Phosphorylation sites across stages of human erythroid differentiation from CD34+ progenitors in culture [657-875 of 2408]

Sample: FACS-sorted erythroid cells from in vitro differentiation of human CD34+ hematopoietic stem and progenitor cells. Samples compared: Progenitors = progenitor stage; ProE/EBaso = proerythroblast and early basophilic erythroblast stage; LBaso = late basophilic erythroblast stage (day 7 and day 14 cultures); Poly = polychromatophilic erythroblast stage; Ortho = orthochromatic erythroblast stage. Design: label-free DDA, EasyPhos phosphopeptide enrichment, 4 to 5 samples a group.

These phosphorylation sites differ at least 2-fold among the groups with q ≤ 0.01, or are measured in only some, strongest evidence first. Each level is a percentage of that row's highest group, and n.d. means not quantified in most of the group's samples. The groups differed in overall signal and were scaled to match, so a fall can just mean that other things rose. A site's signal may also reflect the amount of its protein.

MKI67 T543 [P46013]: Progenitors = 19, ProE/EBaso = 33, LBaso = 60, Poly = 100, Ortho = 62; PSD4 S134 [Q8NDX1]: Progenitors = 100, ProE/EBaso = 58, LBaso = 44, Poly = 19, Ortho = 17; NOL8 T888 [Q76FK4]: Progenitors = 97, ProE/EBaso = 100, LBaso = 78, Poly = 57, Ortho = 28; TOP2B S1413 [Q02880]: Progenitors = 100, ProE/EBaso = 86, LBaso = 70, Poly = 57, Ortho = 16; STAG2 T1112 [Q8N3U4]: Progenitors = 17, ProE/EBaso = 10, LBaso = n.d., Poly = 41, Ortho = 100; RAPGEF2 S1225 [Q9Y4G8]: Progenitors = 26, ProE/EBaso = 15, LBaso = n.d., Poly = 23, Ortho = 100; MYO9B T1271 [Q13459]: Progenitors = 100, ProE/EBaso = 47, LBaso = 30, Poly = 15, Ortho = 30; ORC1 T375 [Q13415]: Progenitors = 19, ProE/EBaso = 31, LBaso = 69, Poly = 100, Ortho = n.d.; NUP98 S679 [P52948]: Progenitors = 98, ProE/EBaso = 100, LBaso = 37, Poly = 34, Ortho = 15; RANBP10 S29 [Q6VN20]: Progenitors = 18, ProE/EBaso = 29, LBaso = 36, Poly = 68, Ortho = 100; TP53BP1 S809 [Q12888]: Progenitors = 100, ProE/EBaso = 56, LBaso = 49, Poly = 25, Ortho = 20; NUCKS1 T202 [Q9H1E3]: Progenitors = 20, ProE/EBaso = 20, LBaso = 25, Poly = 39, Ortho = 100; HDGFL2 S671 [Q7Z4V5]: Progenitors = 18, ProE/EBaso = 25, LBaso = 31, Poly = 59, Ortho = 100; NUP153 T699 [P49790]: Progenitors = 40, ProE/EBaso = 69, LBaso = 100, Poly = 81, Ortho = 18.
ATG9A S656 [Q7Z3C6]: Progenitors = 22, ProE/EBaso = 43, LBaso = 39, Poly = 51, Ortho = 100; MARVELD2 S161 [Q8N4S9]: Progenitors = 27, ProE/EBaso = 100, LBaso = 89, Poly = 21, Ortho = 17; TMCC2 S470 [O75069]: Progenitors = n.d., ProE/EBaso = n.d., LBaso = n.d., Poly = 5, Ortho = 100; CRACD T971 [Q6ZU35]: Progenitors = 30, ProE/EBaso = 68, LBaso = 100, Poly = 97, Ortho = 39; CENPF S1651 [P49454]: Progenitors = 24, ProE/EBaso = 73, LBaso = 78, Poly = 100, Ortho = 20; TNKS1BP1 S429 [Q9C0C2]: Progenitors = 100, ProE/EBaso = 89, LBaso = 71, Poly = 81, Ortho = 25; OSBPL11 S177 [Q9BXB4]: Progenitors = 27, ProE/EBaso = 33, LBaso = 41, Poly = 64, Ortho = 100; EIF2AK1 S258 [Q9BQI3]: Progenitors = 7, ProE/EBaso = 12, LBaso = 20, Poly = 100, Ortho = 98; BCL11A S332 [Q9H165]: Progenitors = 18, ProE/EBaso = 37, LBaso = 59, Poly = 100, Ortho = 61; AGFG1 S167 [P52594]: Progenitors = 28, ProE/EBaso = 18, LBaso = 27, Poly = 53, Ortho = 100; MICAL3 S977 [Q7RTP6]: Progenitors = n.d., ProE/EBaso = 12, LBaso = n.d., Poly = 61, Ortho = 100; BIN2 S444 [Q9UBW5]: Progenitors = 100, ProE/EBaso = 35, LBaso = 29, Poly = 21, Ortho = 12; CCP110 S551 [O43303]: Progenitors = 21, ProE/EBaso = 37, LBaso = 66, Poly = 100, Ortho = 34; RAP1GAP S499 [P47736]: Progenitors = n.d., ProE/EBaso = 12, LBaso = 21, Poly = 26, Ortho = 100.
TRPV2 S751 [Q9Y5S1]: Progenitors = 100, ProE/EBaso = 18, LBaso = 15, Poly = n.d., Ortho = n.d.; MKI67 S2344 [P46013]: Progenitors = 30, ProE/EBaso = 32, LBaso = 39, Poly = 76, Ortho = 100; ATAD2 S1302 [Q6PL18]: Progenitors = 13, ProE/EBaso = 8, LBaso = 15, Poly = 89, Ortho = 100; EIF4G1 S1238 [Q04637]: Progenitors = 23, ProE/EBaso = 40, LBaso = 79, Poly = 89, Ortho = 100; BRCA1 S1524 [P38398]: Progenitors = 81, ProE/EBaso = 100, LBaso = 87, Poly = 87, Ortho = 26; FAM117A S178 [Q9C073]: Progenitors = 22, ProE/EBaso = 20, LBaso = 35, Poly = 51, Ortho = 100; SLC4A2 S173 [P04920]: Progenitors = n.d., ProE/EBaso = 19, LBaso = 26, Poly = 50, Ortho = 100; ARHGAP5 S1176 [Q13017]: Progenitors = 100, ProE/EBaso = 73, LBaso = 53, Poly = 34, Ortho = 25; TICRR S1167 [Q7Z2Z1]: Progenitors = 62, ProE/EBaso = 86, LBaso = 100, Poly = 97, Ortho = 14; ZNF281 S651 [Q9Y2X9]: Progenitors = 100, ProE/EBaso = 64, LBaso = 53, Poly = 33, Ortho = 24; FAM117A S201 [Q9C073]: Progenitors = 17, ProE/EBaso = 26, LBaso = 38, Poly = 65, Ortho = 100; TOP2A S1354 [P11388]: Progenitors = 19, ProE/EBaso = 23, LBaso = 35, Poly = 50, Ortho = 100; ANK1 S907 [P16157]: Progenitors = 10, ProE/EBaso = 9, LBaso = 17, Poly = 53, Ortho = 100; HECTD4 S1139 [Q9Y4D8]: Progenitors = n.d., ProE/EBaso = n.d., LBaso = 19, Poly = 36, Ortho = 100.
RBBP6 S1695 [Q7Z6E9]: Progenitors = 100, ProE/EBaso = 84, LBaso = 44, Poly = 24, Ortho = 27; SORBS1 S556 [Q9BX66]: Progenitors = n.d., ProE/EBaso = n.d., LBaso = n.d., Poly = 20, Ortho = 100; ZNF768 S125 [Q9H5H4]: Progenitors = 100, ProE/EBaso = 84, LBaso = 64, Poly = 62, Ortho = 13; CENPC S177 [Q03188]: Progenitors = 37, ProE/EBaso = 38, LBaso = 69, Poly = 100, Ortho = 17; BAIAP2 S454 [Q9UQB8]: Progenitors = 100, ProE/EBaso = 36, LBaso = 20, Poly = n.d., Ortho = n.d.; USP15 S229 [Q9Y4E8]: Progenitors = 32, ProE/EBaso = 43, LBaso = 56, Poly = 58, Ortho = 100; PNPLA2 S428 [Q96AD5]: Progenitors = 44, ProE/EBaso = 18, LBaso = n.d., Poly = 29, Ortho = 100; SDAD1 S585 [Q9NVU7]: Progenitors = 100, ProE/EBaso = 84, LBaso = 50, Poly = 35, Ortho = 23; MDC1 T1608 [Q14676]: Progenitors = 36, ProE/EBaso = 10, LBaso = 30, Poly = 24, Ortho = 100; SOS1 S1134 [Q07889]: Progenitors = 100, ProE/EBaso = 39, LBaso = 29, Poly = 20, Ortho = n.d.; AHNAK S177 [Q09666]: Progenitors = 100, ProE/EBaso = 15, LBaso = n.d., Poly = n.d., Ortho = n.d.; BIN2 S447 [Q9UBW5]: Progenitors = 100, ProE/EBaso = 33, LBaso = 23, Poly = 15, Ortho = n.d.; VRK3 S55 [Q8IV63]: Progenitors = 74, ProE/EBaso = 79, LBaso = 84, Poly = 100, Ortho = 24; SPTBN1 S2165 and/or S2169 [Q01082]: Progenitors = 100, ProE/EBaso = 9, LBaso = n.d., Poly = n.d., Ortho = n.d..
MYO9B S1405 [Q13459]: Progenitors = 100, ProE/EBaso = 38, LBaso = 23, Poly = 21, Ortho = 35; RIPOR1 S732 [Q6ZS17]: Progenitors = 17, ProE/EBaso = 76, LBaso = 67, Poly = 100, Ortho = 50; CEP295 S654 [Q9C0D2]: Progenitors = 37, ProE/EBaso = 54, LBaso = 85, Poly = 100, Ortho = 25; REPS1 S709 [Q96D71]: Progenitors = 100, ProE/EBaso = 40, LBaso = 25, Poly = 16, Ortho = 21; HDAC7 S155 [Q8WUI4]: Progenitors = 100, ProE/EBaso = 81, LBaso = 53, Poly = 20, Ortho = 18; RFFL S240 [Q8WZ73]: Progenitors = 17, ProE/EBaso = 26, LBaso = 29, Poly = 51, Ortho = 100; HNRNPA2B1 S259 [P22626]: Progenitors = 100, ProE/EBaso = 78, LBaso = 60, Poly = 25, Ortho = 10; TLN1 S425 [Q9Y490]: Progenitors = 39, ProE/EBaso = 45, LBaso = 69, Poly = 100, Ortho = 26; CENPA T23 [P49450]: Progenitors = 27, ProE/EBaso = 42, LBaso = 55, Poly = 100, Ortho = 8; CIT S440 [O14578]: Progenitors = 24, ProE/EBaso = 44, LBaso = 65, Poly = 100, Ortho = 29; KIAA0232 S158 [Q92628]: Progenitors = n.d., ProE/EBaso = 9, LBaso = 16, Poly = 22, Ortho = 100; ATP7A S1463 [Q04656]: Progenitors = n.d., ProE/EBaso = 19, LBaso = 19, Poly = 34, Ortho = 100; C1orf198 S289 [Q9H425]: Progenitors = 19, ProE/EBaso = 52, LBaso = 49, Poly = 57, Ortho = 100; FLNA S1084 [P21333]: Progenitors = 100, ProE/EBaso = 68, LBaso = 52, Poly = 30, Ortho = 28.
TCOF1 S156 [Q13428]: Progenitors = 76, ProE/EBaso = 99, LBaso = 100, Poly = 80, Ortho = 22; OGA S364 [O60502]: Progenitors = 23, ProE/EBaso = 26, LBaso = 35, Poly = 51, Ortho = 100; PAK2 S2 [Q13177]: Progenitors = 100, ProE/EBaso = 78, LBaso = 56, Poly = 42, Ortho = 29; NDE1 S282 [Q9NXR1]: Progenitors = 45, ProE/EBaso = 72, LBaso = 84, Poly = 100, Ortho = 22; RNF214 S497 [Q8ND24]: Progenitors = 13, ProE/EBaso = 25, LBaso = 34, Poly = 57, Ortho = 100; BBC3 S10 [Q9BXH1]: Progenitors = 16, ProE/EBaso = 19, LBaso = 17, Poly = 21, Ortho = 100; CDK16/CDK17 T175 and/or Y176 [Q00536]: Progenitors = 31, ProE/EBaso = 65, LBaso = 59, Poly = 100, Ortho = 13; NMD3 T470 [Q96D46]: Progenitors = 91, ProE/EBaso = 100, LBaso = 71, Poly = 53, Ortho = 22; MKI67 S1815 [P46013]: Progenitors = 28, ProE/EBaso = 55, LBaso = 77, Poly = 100, Ortho = 25; RIPOR1 S330 [Q6ZS17]: Progenitors = 11, ProE/EBaso = 56, LBaso = 88, Poly = 100, Ortho = 27; CCDC88B S1475 [A6NC98]: Progenitors = 100, ProE/EBaso = n.d., LBaso = n.d., Poly = n.d., Ortho = 8; CDCA5 S79 [Q96FF9]: Progenitors = 17, ProE/EBaso = 27, LBaso = 47, Poly = 100, Ortho = 25; ZNF106 S861 [Q9H2Y7]: Progenitors = 100, ProE/EBaso = 95, LBaso = 47, Poly = 29, Ortho = 15; BMP2K S1032 [Q9NSY1]: Progenitors = 18, ProE/EBaso = 29, LBaso = 53, Poly = 58, Ortho = 100.
ELF4 S151 [Q99607]: Progenitors = 100, ProE/EBaso = 26, LBaso = 33, Poly = 21, Ortho = 24; AKAP10 S52 [O43572]: Progenitors = 28, ProE/EBaso = 44, LBaso = 77, Poly = 100, Ortho = 35; EFHD2 S74 [Q96C19]: Progenitors = 100, ProE/EBaso = 76, LBaso = 76, Poly = 75, Ortho = 27; KCNH2 S1137 [Q12809]: Progenitors = 53, ProE/EBaso = 100, LBaso = 99, Poly = 14, Ortho = n.d.; FOXK1 T436 [P85037]: Progenitors = 100, ProE/EBaso = 89, LBaso = 59, Poly = 49, Ortho = 16; NUSAP1 T349 [Q9BXS6]: Progenitors = 15, ProE/EBaso = 29, LBaso = 53, Poly = 100, Ortho = 29; TRIM10 S273 [Q9UDY6]: Progenitors = n.d., ProE/EBaso = n.d., LBaso = 25, Poly = 49, Ortho = 100; MKI67 S1679 [P46013]: Progenitors = 25, ProE/EBaso = 35, LBaso = 62, Poly = 100, Ortho = 35; ZC3HC1 S335 [Q86WB0]: Progenitors = 88, ProE/EBaso = 99, LBaso = 100, Poly = 73, Ortho = 30; FOXK1 S441 [P85037]: Progenitors = 100, ProE/EBaso = 86, LBaso = 62, Poly = 59, Ortho = 16; AHSP S91 [Q9NZD4]: Progenitors = 18, ProE/EBaso = 80, LBaso = 77, Poly = 96, Ortho = 100; PARN S623 [O95453]: Progenitors = 100, ProE/EBaso = 89, LBaso = 52, Poly = 28, Ortho = 19; MAF1 S75 [Q9H063]: Progenitors = 46, ProE/EBaso = 27, LBaso = 20, Poly = 33, Ortho = 100; FOXO4 S230 [P98177]: Progenitors = 14, ProE/EBaso = 13, LBaso = 11, Poly = 35, Ortho = 100.
SETD5 S852 and/or T855 [Q9C0A6]: Progenitors = 100, ProE/EBaso = 52, LBaso = 36, Poly = 26, Ortho = 15; DOT1L S1001 [Q8TEK3]: Progenitors = 82, ProE/EBaso = 100, LBaso = 84, Poly = 76, Ortho = 13; SLC4A1 S350 [P02730]: Progenitors = n.d., ProE/EBaso = 6, LBaso = 41, Poly = 57, Ortho = 100; LMNA S5 [P02545]: Progenitors = 11, ProE/EBaso = 33, LBaso = 56, Poly = 100, Ortho = n.d.; MYBL2 T405 [P10244]: Progenitors = 8, ProE/EBaso = 16, LBaso = 46, Poly = 100, Ortho = n.d.; IRF2BP2 S460 [Q7Z5L9]: Progenitors = 83, ProE/EBaso = 100, LBaso = 59, Poly = 36, Ortho = 16; TKT Y275 [P29401]: Progenitors = 100, ProE/EBaso = 49, LBaso = 23, Poly = n.d., Ortho = 18; SRGAP2/SRGAP2B/SRGAP2C S206 [O75044]: Progenitors = 11, ProE/EBaso = n.d., LBaso = n.d., Poly = 44, Ortho = 100; SQSTM1 S306 [Q13501]: Progenitors = 100, ProE/EBaso = 100, LBaso = 63, Poly = 22, Ortho = 20; EIF4G1 S1077 [Q04637]: Progenitors = 21, ProE/EBaso = 40, LBaso = 87, Poly = 100, Ortho = 76; PI4K2A S5 [Q9BTU6]: Progenitors = 20, ProE/EBaso = 15, LBaso = 22, Poly = 29, Ortho = 100; DBF4 S538 [Q9UBU7]: Progenitors = 14, ProE/EBaso = 55, LBaso = 47, Poly = 100, Ortho = n.d.; FUNDC2 S151 [Q9BWH2]: Progenitors = 100, ProE/EBaso = 23, LBaso = 19, Poly = 20, Ortho = 33; QSER1 S1211 [Q2KHR3]: Progenitors = 100, ProE/EBaso = 76, LBaso = 50, Poly = 21, Ortho = n.d..
MED1 S1453 [Q15648]: Progenitors = 100, ProE/EBaso = 77, LBaso = 56, Poly = 16, Ortho = n.d.; APC S2535 [P25054]: Progenitors = 53, ProE/EBaso = 100, LBaso = 98, Poly = 90, Ortho = 25; MCM2 S26 [P49736]: Progenitors = 53, ProE/EBaso = 77, LBaso = 87, Poly = 100, Ortho = 22; MYO9B S1267 [Q13459]: Progenitors = 100, ProE/EBaso = 48, LBaso = 27, Poly = 16, Ortho = 33; PPP1R14A S26 [Q96A00]: Progenitors = 100, ProE/EBaso = 47, LBaso = 34, Poly = 20, Ortho = n.d.; GNB4/GNB2 S2 [Q9HAV0]: Progenitors = 18, ProE/EBaso = 11, LBaso = n.d., Poly = 42, Ortho = 100; DENND1A S546 [Q8TEH3]: Progenitors = 29, ProE/EBaso = 40, LBaso = 50, Poly = 76, Ortho = 100; ATF7 S44 [P17544]: Progenitors = 100, ProE/EBaso = 51, LBaso = 17, Poly = n.d., Ortho = n.d.; JAZF1 T113 [Q86VZ6]: Progenitors = 18, ProE/EBaso = 36, LBaso = 60, Poly = 86, Ortho = 100; NUFIP2 T87 [Q7Z417]: Progenitors = 54, ProE/EBaso = 77, LBaso = 100, Poly = 60, Ortho = 19; TNIK S680 [Q9UKE5]: Progenitors = 100, ProE/EBaso = 32, LBaso = 25, Poly = 21, Ortho = 27; ATF7 T53 [P17544]: Progenitors = 100, ProE/EBaso = 63, LBaso = 36, Poly = 15, Ortho = 24; TOP2A S1393 [P11388]: Progenitors = 49, ProE/EBaso = 50, LBaso = 82, Poly = 100, Ortho = 15; AMPD3 S103 and/or S107 [Q01432]: Progenitors = n.d., ProE/EBaso = n.d., LBaso = 10, Poly = 31, Ortho = 100.
POLR1F T322 [Q3B726]: Progenitors = 100, ProE/EBaso = 63, LBaso = 39, Poly = 31, Ortho = 20; UBE2O S836 [Q9C0C9]: Progenitors = 18, ProE/EBaso = 16, LBaso = 25, Poly = 35, Ortho = 100; PAK2 S58 [Q13177]: Progenitors = 100, ProE/EBaso = 36, LBaso = 26, Poly = 21, Ortho = n.d.; NEDD4L S303 [Q96PU5]: Progenitors = 27, ProE/EBaso = 33, LBaso = 32, Poly = 32, Ortho = 100; ALDOA S36 [P04075]: Progenitors = 23, ProE/EBaso = 25, LBaso = 28, Poly = 46, Ortho = 100; MKI67 S538 [P46013]: Progenitors = 18, ProE/EBaso = 25, LBaso = 52, Poly = 100, Ortho = 99; CBFA2T3 S328 [O75081]: Progenitors = 100, ProE/EBaso = 54, LBaso = 29, Poly = 10, Ortho = n.d.; LIG1 T195 [P18858]: Progenitors = 78, ProE/EBaso = 92, LBaso = 97, Poly = 100, Ortho = 26; TLE1 S286 [Q04724]: Progenitors = n.d., ProE/EBaso = 100, LBaso = 42, Poly = 36, Ortho = 12; INPP5D S886 [Q92835]: Progenitors = 100, ProE/EBaso = 33, LBaso = 17, Poly = 16, Ortho = 26; SP2 S78 [Q02086]: Progenitors = 24, ProE/EBaso = 38, LBaso = 59, Poly = 100, Ortho = 43; ZNF618 S429 [Q5T7W0]: Progenitors = 100, ProE/EBaso = 63, LBaso = 45, Poly = 23, Ortho = n.d.; RRAGC/RRAGD S95 [Q9HB90]: Progenitors = 20, ProE/EBaso = 33, LBaso = 42, Poly = 45, Ortho = 100; MICAL3 S1152 [Q7RTP6]: Progenitors = 23, ProE/EBaso = 31, LBaso = 33, Poly = 52, Ortho = 100.
ZC3H11A S108 [O75152]: Progenitors = 30, ProE/EBaso = 26, LBaso = 32, Poly = 41, Ortho = 100; NFATC2IP S198 [Q8NCF5]: Progenitors = 22, ProE/EBaso = 42, LBaso = 58, Poly = 100, Ortho = 64; GRB10 S476 [Q13322]: Progenitors = 21, ProE/EBaso = 17, LBaso = 15, Poly = 39, Ortho = 100; TOP2A S1213 [P11388]: Progenitors = 34, ProE/EBaso = 48, LBaso = 79, Poly = 100, Ortho = 32; FOXK1 S416 [P85037]: Progenitors = 100, ProE/EBaso = 93, LBaso = 73, Poly = 67, Ortho = 25; TOP2A S1351 [P11388]: Progenitors = 17, ProE/EBaso = 24, LBaso = 41, Poly = 56, Ortho = 100; EEF2 T57 [P13639]: Progenitors = 100, ProE/EBaso = 9, LBaso = 42, Poly = 23, Ortho = 10; PI4K2A S47 [Q9BTU6]: Progenitors = 24, ProE/EBaso = 36, LBaso = 42, Poly = 52, Ortho = 100; ANKLE1 S301 [Q8NAG6]: Progenitors = 24, ProE/EBaso = 35, LBaso = 53, Poly = 73, Ortho = 100; NBEAL2 S2739 [Q6ZNJ1]: Progenitors = 100, ProE/EBaso = 13, LBaso = 14, Poly = n.d., Ortho = n.d.; REPS2 S549 [Q8NFH8]: Progenitors = 21, ProE/EBaso = 63, LBaso = 99, Poly = 100, Ortho = n.d.; RALGPS2 T326 [Q86X27]: Progenitors = 15, ProE/EBaso = 40, LBaso = 55, Poly = 65, Ortho = 100; ESF1 S153 [Q9H501]: Progenitors = 100, ProE/EBaso = 99, LBaso = 90, Poly = 53, Ortho = 18; SH3BP2 S444 [P78314]: Progenitors = 100, ProE/EBaso = 58, LBaso = 40, Poly = 24, Ortho = n.d..
TMEM185B/TMEM185A S333 [Q9H7F4]: Progenitors = 100, ProE/EBaso = 92, LBaso = 74, Poly = 22, Ortho = n.d.; GMIP S234 [Q9P107]: Progenitors = 100, ProE/EBaso = 23, LBaso = 20, Poly = n.d., Ortho = n.d.; TOR1AIP1 T220 [Q5JTV8]: Progenitors = 100, ProE/EBaso = 48, LBaso = 36, Poly = 25, Ortho = 46; ZKSCAN1 S13 [P17029]: Progenitors = 100, ProE/EBaso = 76, LBaso = 53, Poly = 37, Ortho = 22; SPTBN1 S2102 [Q01082]: Progenitors = 100, ProE/EBaso = 27, LBaso = 17, Poly = n.d., Ortho = n.d.; BRIP1 S990 [Q9BX63]: Progenitors = 100, ProE/EBaso = 68, LBaso = 58, Poly = 52, Ortho = 21; TPR S1185 [P12270]: Progenitors = 82, ProE/EBaso = 90, LBaso = 100, Poly = 74, Ortho = 21; ANLN S182 [Q9NQW6]: Progenitors = 20, ProE/EBaso = 48, LBaso = 76, Poly = 100, Ortho = 25; NBEAL2 S2742 [Q6ZNJ1]: Progenitors = 100, ProE/EBaso = 11, LBaso = n.d., Poly = n.d., Ortho = n.d.; MKI67 S621 [P46013]: Progenitors = 10, ProE/EBaso = 18, LBaso = 30, Poly = 80, Ortho = 100; SMARCC1 S310 [Q92922]: Progenitors = 100, ProE/EBaso = 85, LBaso = 73, Poly = 49, Ortho = 26; RCSD1 S105 and/or S108 [Q6JBY9]: Progenitors = 100, ProE/EBaso = 19, LBaso = n.d., Poly = n.d., Ortho = n.d.; MBP S36 [P02686]: Progenitors = n.d., ProE/EBaso = 23, LBaso = 14, Poly = n.d., Ortho = 100; HSPH1 T815 [Q92598]: Progenitors = 33, ProE/EBaso = 78, LBaso = 100, Poly = 45, Ortho = 13.
CEP192 S2110 [Q8TEP8]: Progenitors = 31, ProE/EBaso = 52, LBaso = 70, Poly = 100, Ortho = 90; PRKCQ S676 [Q04759]: Progenitors = 100, ProE/EBaso = 49, LBaso = 40, Poly = 29, Ortho = 24; SPECC1 S55 [Q5M775]: Progenitors = 21, ProE/EBaso = 16, LBaso = 26, Poly = 31, Ortho = 100; PTPRC S1299 [P08575]: Progenitors = 100, ProE/EBaso = 20, LBaso = n.d., Poly = n.d., Ortho = n.d.; PPP1R3D S77 [O95685]: Progenitors = 100, ProE/EBaso = 44, LBaso = 37, Poly = 23, Ortho = 9; USP6NL S391 [Q92738]: Progenitors = 28, ProE/EBaso = 37, LBaso = 47, Poly = 76, Ortho = 100; AKAP8L S552 [Q9ULX6]: Progenitors = 28, ProE/EBaso = 39, LBaso = 46, Poly = 50, Ortho = 100; DYNC1LI1 S510 [Q9Y6G9]: Progenitors = 17, ProE/EBaso = 20, LBaso = 28, Poly = 45, Ortho = 100; BRCA1 S1187 [P38398]: Progenitors = 86, ProE/EBaso = 100, LBaso = 99, Poly = 49, Ortho = 20; PNP S289 [P00491]: Progenitors = n.d., ProE/EBaso = n.d., LBaso = n.d., Poly = 9, Ortho = 100; NSD1 S2471 [Q96L73]: Progenitors = 100, ProE/EBaso = 81, LBaso = 69, Poly = 53, Ortho = 21; RANBP2/RGPD3/RGPD1/… S1993 [P49792]: Progenitors = 76, ProE/EBaso = 100, LBaso = 95, Poly = 71, Ortho = 21; ERC1 S21 [Q8IUD2]: Progenitors = 82, ProE/EBaso = 87, LBaso = 62, Poly = 100, Ortho = 9; RERE S656 [Q9P2R6]: Progenitors = 100, ProE/EBaso = 62, LBaso = 49, Poly = 28, Ortho = 24.
DTL T508 [Q9NZJ0]: Progenitors = 49, ProE/EBaso = 82, LBaso = 100, Poly = 56, Ortho = 14; IFI16 S153 [Q16666]: Progenitors = 100, ProE/EBaso = 13, LBaso = n.d., Poly = n.d., Ortho = n.d.; OGFR S349 [Q9NZT2]: Progenitors = 100, ProE/EBaso = 70, LBaso = 55, Poly = 36, Ortho = 25; SOX6 T388 [P35712]: Progenitors = n.d., ProE/EBaso = n.d., LBaso = 14, Poly = 35, Ortho = 100; NCOA2 S493 [Q15596]: Progenitors = 12, ProE/EBaso = 17, LBaso = 17, Poly = 31, Ortho = 100; TACC3 S71 [Q9Y6A5]: Progenitors = 26, ProE/EBaso = 29, LBaso = 58, Poly = 100, Ortho = 56; SLC38A1 S52 [Q9H2H9]: Progenitors = 100, ProE/EBaso = 35, LBaso = 14, Poly = 18, Ortho = 19; ANK1 S1042 [P16157]: Progenitors = n.d., ProE/EBaso = 14, LBaso = 23, Poly = 55, Ortho = 100; SERINC1 S364 [Q9NRX5]: Progenitors = 18, ProE/EBaso = 41, LBaso = 46, Poly = 40, Ortho = 100; AGFG1 S179 [P52594]: Progenitors = 15, ProE/EBaso = 19, LBaso = n.d., Poly = 100, Ortho = n.d.; LMNB2 S424 [Q03252]: Progenitors = 13, ProE/EBaso = 19, LBaso = 21, Poly = 41, Ortho = 100; RRBP1 T275 [Q9P2E9]: Progenitors = 100, ProE/EBaso = 52, LBaso = 46, Poly = 30, Ortho = 17; SNAPIN T14 [O95295]: Progenitors = 15, ProE/EBaso = 18, LBaso = 39, Poly = 58, Ortho = 100; MAP3K3 S250 [Q99759]: Progenitors = 100, ProE/EBaso = 72, LBaso = 65, Poly = 46, Ortho = 24.
ADD2 S613 [P35612]: Progenitors = 24, ProE/EBaso = 60, LBaso = 68, Poly = 100, Ortho = 36; FOSL2 S200 [P15408]: Progenitors = 77, ProE/EBaso = 21, LBaso = 30, Poly = 63, Ortho = 100; FOXK1 S420 [P85037]: Progenitors = 100, ProE/EBaso = 94, LBaso = 73, Poly = 68, Ortho = 25; TMPO S59 [P42166]: Progenitors = 34, ProE/EBaso = 25, LBaso = 31, Poly = 39, Ortho = 100; EP400 S1728 [Q96L91]: Progenitors = 29, ProE/EBaso = 33, LBaso = 38, Poly = 62, Ortho = 100; JADE1 S603 [Q6IE81]: Progenitors = 47, ProE/EBaso = 66, LBaso = 86, Poly = 100, Ortho = 24; NIBAN2 S681 [Q96TA1]: Progenitors = 96, ProE/EBaso = 100, LBaso = 78, Poly = 46, Ortho = 19; LMNA T3 [P02545]: Progenitors = 11, ProE/EBaso = 25, LBaso = 35, Poly = 44, Ortho = 100; RNF213 S1258 [Q63HN8]: Progenitors = 27, ProE/EBaso = 32, LBaso = 30, Poly = 42, Ortho = 100; DBF4 S539 [Q9UBU7]: Progenitors = 14, ProE/EBaso = 41, LBaso = 47, Poly = 100, Ortho = n.d.; ANKRD13D S552 and/or T556 [Q6ZTN6]: Progenitors = 100, ProE/EBaso = 34, LBaso = 26, Poly = 22, Ortho = 26; SPINDOC S308 [Q9BUA3]: Progenitors = 100, ProE/EBaso = 42, LBaso = 34, Poly = 20, Ortho = n.d.; PDS5B S1162 [Q9NTI5]: Progenitors = 100, ProE/EBaso = 87, LBaso = 70, Poly = 46, Ortho = 27; C8orf88 S70 [P0DMB2]: Progenitors = 29, ProE/EBaso = 53, LBaso = 74, Poly = 100, Ortho = 37.
RAD18 S158 [Q9NS91]: Progenitors = 71, ProE/EBaso = 100, LBaso = 62, Poly = 58, Ortho = 17; SRGAP2 S990 [O75044]: Progenitors = 26, ProE/EBaso = 24, LBaso = 30, Poly = 59, Ortho = 100; LIG1 S66 [P18858]: Progenitors = 65, ProE/EBaso = 82, LBaso = 88, Poly = 100, Ortho = 33; CYBRD1 S253 [Q53TN4]: Progenitors = n.d., ProE/EBaso = 21, LBaso = 29, Poly = 51, Ortho = 100; FOXK2 S398 [Q01167]: Progenitors = 100, ProE/EBaso = 48, LBaso = 21, Poly = 35, Ortho = 12; H1-4 T18 [P10412]: Progenitors = 31, ProE/EBaso = 33, LBaso = 59, Poly = 100, Ortho = 26; INTS10 S231 [Q9NVR2]: Progenitors = 93, ProE/EBaso = 100, LBaso = 89, Poly = 73, Ortho = 36; ANK1 S1671 [P16157]: Progenitors = 19, ProE/EBaso = 52, LBaso = 67, Poly = 100, Ortho = 42; FTH1 S179 [P02794]: Progenitors = 21, ProE/EBaso = 25, LBaso = 36, Poly = 57, Ortho = 100.